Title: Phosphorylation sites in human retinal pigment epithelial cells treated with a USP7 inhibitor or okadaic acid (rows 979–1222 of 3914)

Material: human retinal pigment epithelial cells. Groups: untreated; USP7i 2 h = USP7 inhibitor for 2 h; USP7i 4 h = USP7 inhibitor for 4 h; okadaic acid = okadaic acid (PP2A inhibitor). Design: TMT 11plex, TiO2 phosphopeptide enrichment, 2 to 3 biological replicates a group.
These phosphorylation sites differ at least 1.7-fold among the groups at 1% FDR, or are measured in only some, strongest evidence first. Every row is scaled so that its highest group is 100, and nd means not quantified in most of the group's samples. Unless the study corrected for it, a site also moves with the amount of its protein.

symbol	site	accession	description	untreated	USP7i 2 h	USP7i 4 h	okadaic acid
TJP2	T1027	Q9UDY2	Tight junction protein 2	28	37	36	100
NAV1	T942	Q8NEY1	Neuron navigator 1	26	27	24	100
HMGA1	T78	P17096	High mobility group protein HMG-I/HMG-Y	53	91	100	20
BHMT	T379 and/or T390	Q93088	Betaine--homocysteine S-methyltransferase 1	100	26	25	69
CSDE1	T761	O75534	Cold shock domain-containing protein E1	36	68	100	93
RBM15	S125	Q96T37	RNA-binding protein 15	33	38	40	100
CTPS1	S587	P17812	CTP synthase 1	32	34	31	100
MAP1A	S1069	P78559	Microtubule-associated protein 1A	100	40	28	72
MAP7D1	S399	Q3KQU3	MAP7 domain-containing protein 1	45	30	45	100
UBAP2L	S360	Q14157	Ubiquitin-associated protein 2-like	24	26	34	100
SAFB	S604	Q15424	Scaffold attachment factor B1	96	48	24	100
NUMA1	S2062	Q14980	Nuclear mitotic apparatus protein 1	18	29	39	100
SYAP1	S273	Q96A49	Synapse-associated protein 1	100	36	23	64
PDZD8	S1106	Q8NEN9	PDZ domain-containing protein 8	29	29	28	100
CAST	S311	P20810	Calpastatin	24	25	29	100
HCFC1	S1205	P51610	Host cell factor 1	26	76	100	38
NPM1	T219	P06748	Nucleophosmin	80	100	62	21
PTK2	S677	Q05397	Focal adhesion kinase 1	26	51	100	41
PPP1R18	S361	Q6NYC8	Phostensin	33	52	100	29
PTPN12	S449	Q05209	Tyrosine-protein phosphatase non-receptor type 12	32	58	76	100
AHNAK2	S1125	Q8IVF2	Protein AHNAK2	35	33	35	100
SRSF6	S84	Q13247	Serine/arginine-rich splicing factor 6	33	44	49	100
STX12	S142	Q86Y82	Syntaxin-12	100	51	37	79
KRT8	S34	P05787	Keratin, type II cytoskeletal 8	29	39	38	100
MYLK	S848	Q15746	Myosin light chain kinase, smooth muscle	27	25	42	100
SHB	S286 and/or S289	Q15464	SH2 domain-containing adapter protein B	27	65	100	78
MAP2	S1005	P11137	Microtubule-associated protein 2	30	28	28	100
PSMD1	T273	Q99460	26S proteasome non-ATPase regulatory subunit 1	35	74	100	52
TNS3	S811	Q68CZ2	Tensin-3	38	64	86	100
STX12	S139	Q86Y82	Syntaxin-12	76	30	32	100
MAP7D3	S229	Q8IWC1	MAP7 domain-containing protein 3	35	84	100	61
USP24	S84	Q9UPU5	Ubiquitin carboxyl-terminal hydrolase 24	34	33	37	100
MAP1A	S1146	P78559	Microtubule-associated protein 1A	92	90	100	35
AHNAK	S2580	Q09666	Neuroblast differentiation-associated protein AHNAK	31	27	33	100
CLIC4	S167	Q9Y696	Chloride intracellular channel protein 4	31	32	38	100
AHNAK	T1750	Q09666	Neuroblast differentiation-associated protein AHNAK	27	27	30	100
TJP1	T1281	Q07157	Tight junction protein 1	28	38	59	100
ANLN	T341	Q9NQW6	Anillin	33	47	56	100
MATR3	S9	P43243	Matrin-3	27	56	54	100
VPS13C	S3484	Q709C8	Intermembrane lipid transfer protein VPS13C	33	31	39	100
WDFY3	S2278	Q8IZQ1	WD repeat and FYVE domain-containing protein 3	56	39	37	100
MATR3	S211	P43243	Matrin-3	41	29	36	100
DOCK7	S24	Q96N67	Dedicator of cytokinesis protein 7	34	48	40	100
MYO9B	T733	Q13459	Unconventional myosin-IXb	29	56	80	100
PHF6	S138	Q8IWS0	PHD finger protein 6	39	36	35	100
RAB11FIP5	S382	Q9BXF6	Rab11 family-interacting protein 5	46	37	48	100
SRRM2	S876	Q9UQ35	Serine/arginine repetitive matrix protein 2	100	35	28	69
H2AC14/H2AC12/H2AJ/…	S2	Q99878	Histone H2A type 1-J	26	47	100	75
RBIS	S69	Q8N0T1	Ribosomal biogenesis factor	32	37	36	100
NAP1L4	S5	Q99733	Nucleosome assembly protein 1-like 4	52	35	35	100
STIM2	S613	Q9P246	Stromal interaction molecule 2	31	33	37	100
TP53BP1	T543	Q12888	TP53-binding protein 1	35	37	39	100
CTTN	S261	Q14247	Src substrate cortactin	76	24	36	100
IGF2R	S2479	P11717	Cation-independent mannose-6-phosphate receptor	33	60	89	100
SLC13A5	S424	Q86YT5	Na(+)/citrate cotransporter	25	67	100	25
NPM1	T199	P06748	Nucleophosmin	53	100	77	26
INPP5F	S783	Q9Y2H2	Phosphatidylinositide phosphatase SAC2	28	40	49	100
SPAG9	T226	O60271	C-Jun-amino-terminal kinase-interacting protein 4	37	78	59	100
CDK11B	S113	P21127	Cyclin-dependent kinase 11B	100	95	93	39
PEAK1	S1217	Q9H792	Inactive tyrosine-protein kinase PEAK1	35	38	28	100
EGLN1	S125	Q9GZT9	Egl nine homolog 1	37	38	36	100
FLNA	S1055	P21333	Filamin-A	15	61	28	100
PHF23	S124	Q9BUL5	PHD finger protein 23	25	37	54	100
CIC	S1345	Q96RK0	Protein capicua homolog	100	74	65	35
BIRC6	S2222	Q9NR09	Dual E2 ubiquitin-conjugating enzyme/E3 ubiquitin-protein ligase BIRC6	43	38	37	100
BLOC1S4	T165	Q9NUP1	Biogenesis of lysosome-related organelles complex 1 subunit 4	24	29	50	100
CHD4	S1308	Q14839	Chromodomain-helicase-DNA-binding protein 4	38	35	32	100
DYNC1LI2	T376	O43237	Cytoplasmic dynein 1 light intermediate chain 2	30	40	46	100
ZC3HAV1	S302	Q7Z2W4	Zinc finger CCCH-type antiviral protein 1	36	46	55	100
RASAL2	S928	Q9UJF2	Ras GTPase-activating protein nGAP	59	100	87	31
RIN1	S461	Q13671	Ras and Rab interactor 1	39	88	100	40
TNS3	S1149	Q68CZ2	Tensin-3	32	65	100	63
STK3	S316	Q13188	Serine/threonine-protein kinase 3	100	94	87	33
PPP1R18	S224	Q6NYC8	Phostensin	39	85	100	73
SYNM	S981	O15061	Synemin	33	29	33	100
RTN4	S107	Q9NQC3	Reticulon-4	38	78	96	100
TCOF1	S107	Q13428	Treacle protein	35	29	34	100
CEP170	S1270	Q5SW79	Centrosomal protein of 170 kDa	36	37	45	100
GRSF1	S118	Q12849	G-rich sequence factor 1	31	54	46	100
EIF4B	S309	P23588	Eukaryotic translation initiation factor 4B	38	34	43	100
CCNL1	T325	Q9UK58	Cyclin-L1	92	41	34	100
MED1	S588	Q15648	Mediator of RNA polymerase II transcription subunit 1	41	36	45	100
AHNAK2	T727	Q8IVF2	Protein AHNAK2	30	52	53	100
ERCC6L	T1063	Q2NKX8	DNA excision repair protein ERCC-6-like	32	50	65	100
TJP1	S1278	Q07157	Tight junction protein 1	30	35	55	100
MKI67	S2002	P46013	Proliferation marker protein Ki-67	39	39	26	100
RRBP1	T684	Q9P2E9	Ribosome-binding protein 1	38	30	37	100
VIM	S5	P08670	Vimentin	43	33	46	100
EPHA2	T771	P29317	Ephrin type-A receptor 2	29	38	42	100
AHNAK	S501	Q09666	Neuroblast differentiation-associated protein AHNAK	100	41	38	67
SPTBN1	S2358	Q01082	Spectrin beta chain, non-erythrocytic 1	23	49	65	100
ATXN2L	S339	Q8WWM7	Ataxin-2-like protein	35	57	69	100
VASP	T284	P50552	Vasodilator-stimulated phosphoprotein	33	93	98	100
H1-2	T31	P16403	Histone H1.2	100	72	63	33
DPYSL2	S517	Q16555	Dihydropyrimidinase-related protein 2	31	67	90	100
CAMK2G	T306	Q13555	Calcium/calmodulin-dependent protein kinase type II subunit gamma	31	40	30	100
MARCKS	S118	P29966	Myristoylated alanine-rich C-kinase substrate	37	100	63	77
PSRC1	S70	Q6PGN9	Proline/serine-rich coiled-coil protein 1	100	81	80	35
PLEC	S4386	Q15149	Plectin	100	56	45	37
SF3A1	S451	Q15459	Splicing factor 3A subunit 1	38	61	99	100
DHX29	S71	Q7Z478	ATP-dependent RNA helicase DHX29	29	37	38	100
TBC1D5	S732	Q92609	TBC1 domain family member 5	34	41	40	100
DBNL	S275	Q9UJU6	Drebrin-like protein	37	64	66	100
HNRNPA3	S43	P51991	Heterogeneous nuclear ribonucleoprotein A3	33	100	90	38
ABL2	S620	P42684	Tyrosine-protein kinase ABL2	61	35	41	100
RIF1	S1688	Q5UIP0	Telomere-associated protein RIF1	100	38	29	81
HSPB1	S176	P04792	Heat shock protein beta-1	32	78	100	74
CLASP2	S327	O75122	CLIP-associating protein 2	95	100	78	34
HNRNPA2B1	S212	P22626	Heterogeneous nuclear ribonucleoproteins A2/B1	100	28	40	48
ZC3H13	T237 and/or S238	Q5T200	Zinc finger CCCH domain-containing protein 13	46	36	36	100
UBAP2L	S416	Q14157	Ubiquitin-associated protein 2-like	32	38	37	100
ZC3HAV1	S492	Q7Z2W4	Zinc finger CCCH-type antiviral protein 1	33	36	36	100
TOMM34	S93	Q15785	Mitochondrial import receptor subunit TOM34	15	47	100	31
PPP6R3	S579	Q5H9R7	Serine/threonine-protein phosphatase 6 regulatory subunit 3	44	36	40	100
BABAM1	S66	Q9NWV8	BRISC and BRCA1-A complex member 1	100	37	34	50
MACF1	S280	Q9UPN3	Microtubule-actin cross-linking factor 1, isoforms 1/2/3/4/5	41	67	100	34
SEPTIN9	S59	Q9UHD8	Septin-9	32	37	59	100
NOB1	S325	Q9ULX3	RNA-binding protein NOB1	29	77	95	100
TXLNA	S495	P40222	Alpha-taxilin	31	31	38	100
PCNP	S84	Q8WW12	PEST proteolytic signal-containing nuclear protein	37	32	32	100
AHNAK	S5110	Q09666	Neuroblast differentiation-associated protein AHNAK	35	91	93	100
TNKS1BP1	S601	Q9C0C2	182 kDa tankyrase-1-binding protein	40	76	100	34
SLC2A1	T234	P11166	Solute carrier family 2, facilitated glucose transporter member 1	37	67	100	33
VPS50	S19	Q96JG6	Syndetin	30	38	38	100
LMNA	T424	P02545	Prelamin-A/C	32	60	57	100
TACC3	S71	Q9Y6A5	Transforming acidic coiled-coil-containing protein 3	36	55	50	100
SEPTIN9	S80	Q9UHD8	Septin-9	48	30	34	100
BIRC6	S3591	Q9NR09	Dual E2 ubiquitin-conjugating enzyme/E3 ubiquitin-protein ligase BIRC6	34	23	23	100
RIOK2	S412	Q9BVS4	Serine/threonine-protein kinase RIO2	34	37	41	100
RPS6	T241	P62753	Small ribosomal subunit protein eS6	100	50	38	67
MARCKS	T120	P29966	Myristoylated alanine-rich C-kinase substrate	37	100	63	79
LRP8	S956	Q14114	Low-density lipoprotein receptor-related protein 8	nd	25	32	100
TGS1	S438	Q96RS0	Trimethylguanosine synthase	33	75	100	54
RGPD5/RGPD8/RGPD1/…	T1482 and/or S1486	Q99666	RANBP2-like and GRIP domain-containing protein 5/6	100	35	32	70
NCAPH	T49	Q15003	Condensin complex subunit 2	31	57	78	100
ZC3H14	S135	Q6PJT7	Zinc finger CCCH domain-containing protein 14	34	49	40	100
PCM1	S370	Q15154	Pericentriolar material 1 protein	28	30	27	100
EEF1A1P5/EEF1A1/EEF1A2	S454	Q5VTE0	Putative elongation factor 1-alpha-like 3	45	100	100	30
GTF3C1	S1632	Q12789	General transcription factor 3C polypeptide 1	35	45	61	100
AHNAK	S508	Q09666	Neuroblast differentiation-associated protein AHNAK	100	43	40	77
WASF2	S284	Q9Y6W5	Actin-binding protein WASF2	50	41	39	100
AKAP13	S2563	Q12802	A-kinase anchor protein 13	34	67	100	84
AHNAK2	T498	Q8IVF2	Protein AHNAK2	33	46	99	100
AHNAK2	S5741	Q8IVF2	Protein AHNAK2	36	71	100	61
ADM	S153	P35318	Pro-adrenomedullin	30	31	35	100
ZFP36L1	S192	Q07352	mRNA decay activator protein ZFP36L1	29	39	54	100
CYLD	S399	Q9NQC7	Ubiquitin carboxyl-terminal hydrolase CYLD	100	96	99	33
AHCTF1	S1232	Q8WYP5	Protein ELYS	35	34	31	100
CDK11B	S115	P21127	Cyclin-dependent kinase 11B	100	95	94	40
SCAF11	S902	Q99590	Protein SCAF11	100	46	39	56
SRRM2	S875	Q9UQ35	Serine/arginine repetitive matrix protein 2	63	34	31	100
SOS1	S1137	Q07889	Son of sevenless homolog 1	36	44	51	100
U2SURP	S9	O15042	U2 snRNP-associated SURP motif-containing protein	28	100	96	79
GORASP2	T222	Q9H8Y8	Golgi reassembly-stacking protein 2	30	56	50	100
SFPQ	S596	P23246	Splicing factor, proline- and glutamine-rich	28	32	30	100
UBE2T	S184	Q9NPD8	Ubiquitin-conjugating enzyme E2 T	32	53	55	100
NEXN	S160	Q0ZGT2	Nexilin	100	97	96	34
SMARCA4	S1417	P51532	SWI/SNF-related matrix-associated actin-dependent regulator of chromatin subfamily A member 4	35	46	42	100
CALD1	T726	Q05682	Caldesmon	29	27	25	100
MAP2K2/MAP2K1	S226	P36507	Dual specificity mitogen-activated protein kinase kinase 2	56	36	34	100
DGKZ	S781	Q13574	Diacylglycerol kinase zeta	33	42	52	100
PRRC2B	S168	Q5JSZ5	Protein PRRC2B	31	60	100	32
PARP4	T333	Q9UKK3	Protein mono-ADP-ribosyltransferase PARP4	36	36	37	100
SH3KBP1	S468	Q96B97	SH3 domain-containing kinase-binding protein 1	27	25	23	100
SF3B1	T244	O75533	Splicing factor 3B subunit 1	44	35	36	100
LRCH3	S400	Q96II8	DISP complex protein LRCH3	19	24	29	100
ZC3H14	S268	Q6PJT7	Zinc finger CCCH domain-containing protein 14	36	31	34	100
SLAIN2	S413	Q9P270	SLAIN motif-containing protein 2	32	73	89	100
HSF1	S314	Q00613	Heat shock factor protein 1	100	32	26	44
BPTF	S2724	Q12830	Nucleosome-remodeling factor subunit BPTF	35	43	29	100
PSMA1	S54	P25786	Proteasome subunit alpha type-1	35	57	100	33
PARD3/PARD3B	S924	Q8TEW0	Partitioning defective 3 homolog	45	30	35	100
GATAD2B	S517	Q8WXI9	Transcriptional repressor p66-beta	23	35	42	100
PPP1R18	S308	Q6NYC8	Phostensin	36	69	100	53
CAVIN1	S127	Q6NZI2	Caveolae-associated protein 1	50	40	32	100
ZDHHC5	S401	Q9C0B5	Palmitoyltransferase ZDHHC5	32	54	50	100
MDH2	S310	P40926	Malate dehydrogenase, mitochondrial	31	59	100	31
OPTN	S191	Q96CV9	Optineurin	36	39	41	100
RB1CC1	S1370	Q8TDY2	RB1-inducible coiled-coil protein 1	25	28	29	100
FRMD4A	T897	Q9P2Q2	FERM domain-containing protein 4A	32	59	91	100
SAFB2	S598	Q14151	Scaffold attachment factor B2	100	81	88	37
AARS1	S399	P49588	Alanine--tRNA ligase, cytoplasmic	34	68	100	72
ARHGAP11A	S787	Q6P4F7	Rho GTPase-activating protein 11A	100	38	37	84
DDX42	S816	Q86XP3	ATP-dependent RNA helicase DDX42	33	67	95	100
KIF4A/KIF4B	S1038	O95239	Chromosome-associated kinesin KIF4A	43	40	44	100
CENPF	S242	P49454	Centromere protein F	36	51	75	100
TPD52L2	S96	O43399	Tumor protein D54	100	31	34	28
IRF2BP2	S240	Q7Z5L9	Interferon regulatory factor 2-binding protein 2	39	37	42	100
WDR44	S342	Q5JSH3	WD repeat-containing protein 44	45	83	100	36
TIMELESS	S281	Q9UNS1	Protein timeless homolog	42	40	32	100
TAF15	S226	Q92804	TATA-binding protein-associated factor 2N	65	48	35	100
MYLK	S1760	Q15746	Myosin light chain kinase, smooth muscle	34	36	39	100
NUP205	T1944	Q92621	Nuclear pore complex protein Nup205	68	28	32	100
UBE2Q1	S394	Q7Z7E8	Ubiquitin-conjugating enzyme E2 Q1	50	35	36	100
NUF2	S171	Q9BZD4	Kinetochore protein Nuf2	36	63	100	91
SUGP1	S409	Q8IWZ8	SURP and G-patch domain-containing protein 1	32	47	57	100
PIK3C2A	S60	O00443	Phosphatidylinositol 4-phosphate 3-kinase C2 domain-containing subunit alpha	58	34	38	100
SF3B2	S171	Q13435	Splicing factor 3B subunit 2	30	29	31	100
ZDHHC5	S432	Q9C0B5	Palmitoyltransferase ZDHHC5	33	95	100	48
AHNAK2	S3346	Q8IVF2	Protein AHNAK2	30	36	28	100
MAST4	T1586	O15021	Microtubule-associated serine/threonine-protein kinase 4	27	51	100	70
SFPQ	S283	P23246	Splicing factor, proline- and glutamine-rich	27	38	97	100
MARK2	S633	Q7KZI7	Serine/threonine-protein kinase MARK2	38	46	58	100
NUMA1	S1991	Q14980	Nuclear mitotic apparatus protein 1	38	41	45	100
CCT5	S3	P48643	T-complex protein 1 subunit epsilon	35	38	37	100
UBAP2L	S412	Q14157	Ubiquitin-associated protein 2-like	31	27	35	100
ARHGAP39	S303	Q9C0H5	Rho GTPase-activating protein 39	38	80	100	35
PHRF1	T917	Q9P1Y6	PHD and RING finger domain-containing protein 1	36	58	90	100
NOLC1	S686	Q14978	Nucleolar and coiled-body phosphoprotein 1	36	44	51	100
DCP1A	S523	Q9NPI6	mRNA-decapping enzyme 1A	40	80	100	54
PRKD2	S374	Q9BZL6	Serine/threonine-protein kinase D2	37	41	40	100
DST	S237	Q03001	Dystonin	40	67	100	34
EDC4	S879	Q6P2E9	Enhancer of mRNA-decapping protein 4	100	83	71	33
MECP2	S216	P51608	Methyl-CpG-binding protein 2	100	44	31	40
SUGP1	S411	Q8IWZ8	SURP and G-patch domain-containing protein 1	37	50	54	100
RPS5	T14	P46782	Small ribosomal subunit protein uS7	41	51	100	37
FOXO3	S253	O43524	Forkhead box protein O3	37	41	52	100
EIF3A	S988	Q14152	Eukaryotic translation initiation factor 3 subunit A	43	40	34	100
DIS3	S634	Q9Y2L1	Exosome complex exonuclease RRP44	34	49	100	33
KHNYN	S342	O15037	Protein KHNYN	32	32	32	100
TRIM28	S489	Q13263	Transcription intermediary factor 1-beta	41	50	35	100
FKBP4	T436	Q02790	Peptidyl-prolyl cis-trans isomerase FKBP4	26	27	46	100
DNAJC21	S511	Q5F1R6	DnaJ homolog subfamily C member 21	44	35	37	100
SARM1	S572	Q6SZW1	NAD(+) hydrolase SARM1	29	65	100	24
AKAP12	S644	Q02952	A-kinase anchor protein 12	100	77	56	38
PNMA2	S118	Q9UL42	Paraneoplastic antigen Ma2	36	33	33	100
CALD1	T63	Q05682	Caldesmon	33	39	40	100
GTF2E1	S268	P29083	General transcription factor IIE subunit 1	38	39	32	100
CORO7	S465	P57737	Coronin-7	30	46	49	100
CDC27	S426	P30260	Cell division cycle protein 27 homolog	29	35	38	100
MAP1B	S1486	P46821	Microtubule-associated protein 1B	31	46	46	100
SYNRG	S935	Q9UMZ2	Synergin gamma	35	34	30	100
GPAT3	S68	Q53EU6	Glycerol-3-phosphate acyltransferase 3	61	26	27	100
CBX5	S95	P45973	Chromobox protein homolog 5	40	39	39	100
NUP153	S333	P49790	Nuclear pore complex protein Nup153	34	85	100	67
SRRM2	S1562	Q9UQ35	Serine/arginine repetitive matrix protein 2	100	57	35	54
TRIP12	S987	Q14669	E3 ubiquitin-protein ligase TRIP12	39	53	57	100
EEF2	T59	P13639	Elongation factor 2	31	43	48	100
RBM14	S620	Q96PK6	RNA-binding protein 14	100	38	36	60
CEP170	S1198	Q5SW79	Centrosomal protein of 170 kDa	33	45	87	100
PALM2AKAP2	S979	Q9Y2D5	PALM2-AKAP2 fusion protein	38	74	59	100
RPTOR	S722	Q8N122	Regulatory-associated protein of mTOR	100	35	37	71
ABLIM1	S422	O14639	Actin-binding LIM protein 1	37	38	47	100
SH2D4A	S261	Q9H788	SH2 domain-containing protein 4A	33	70	100	45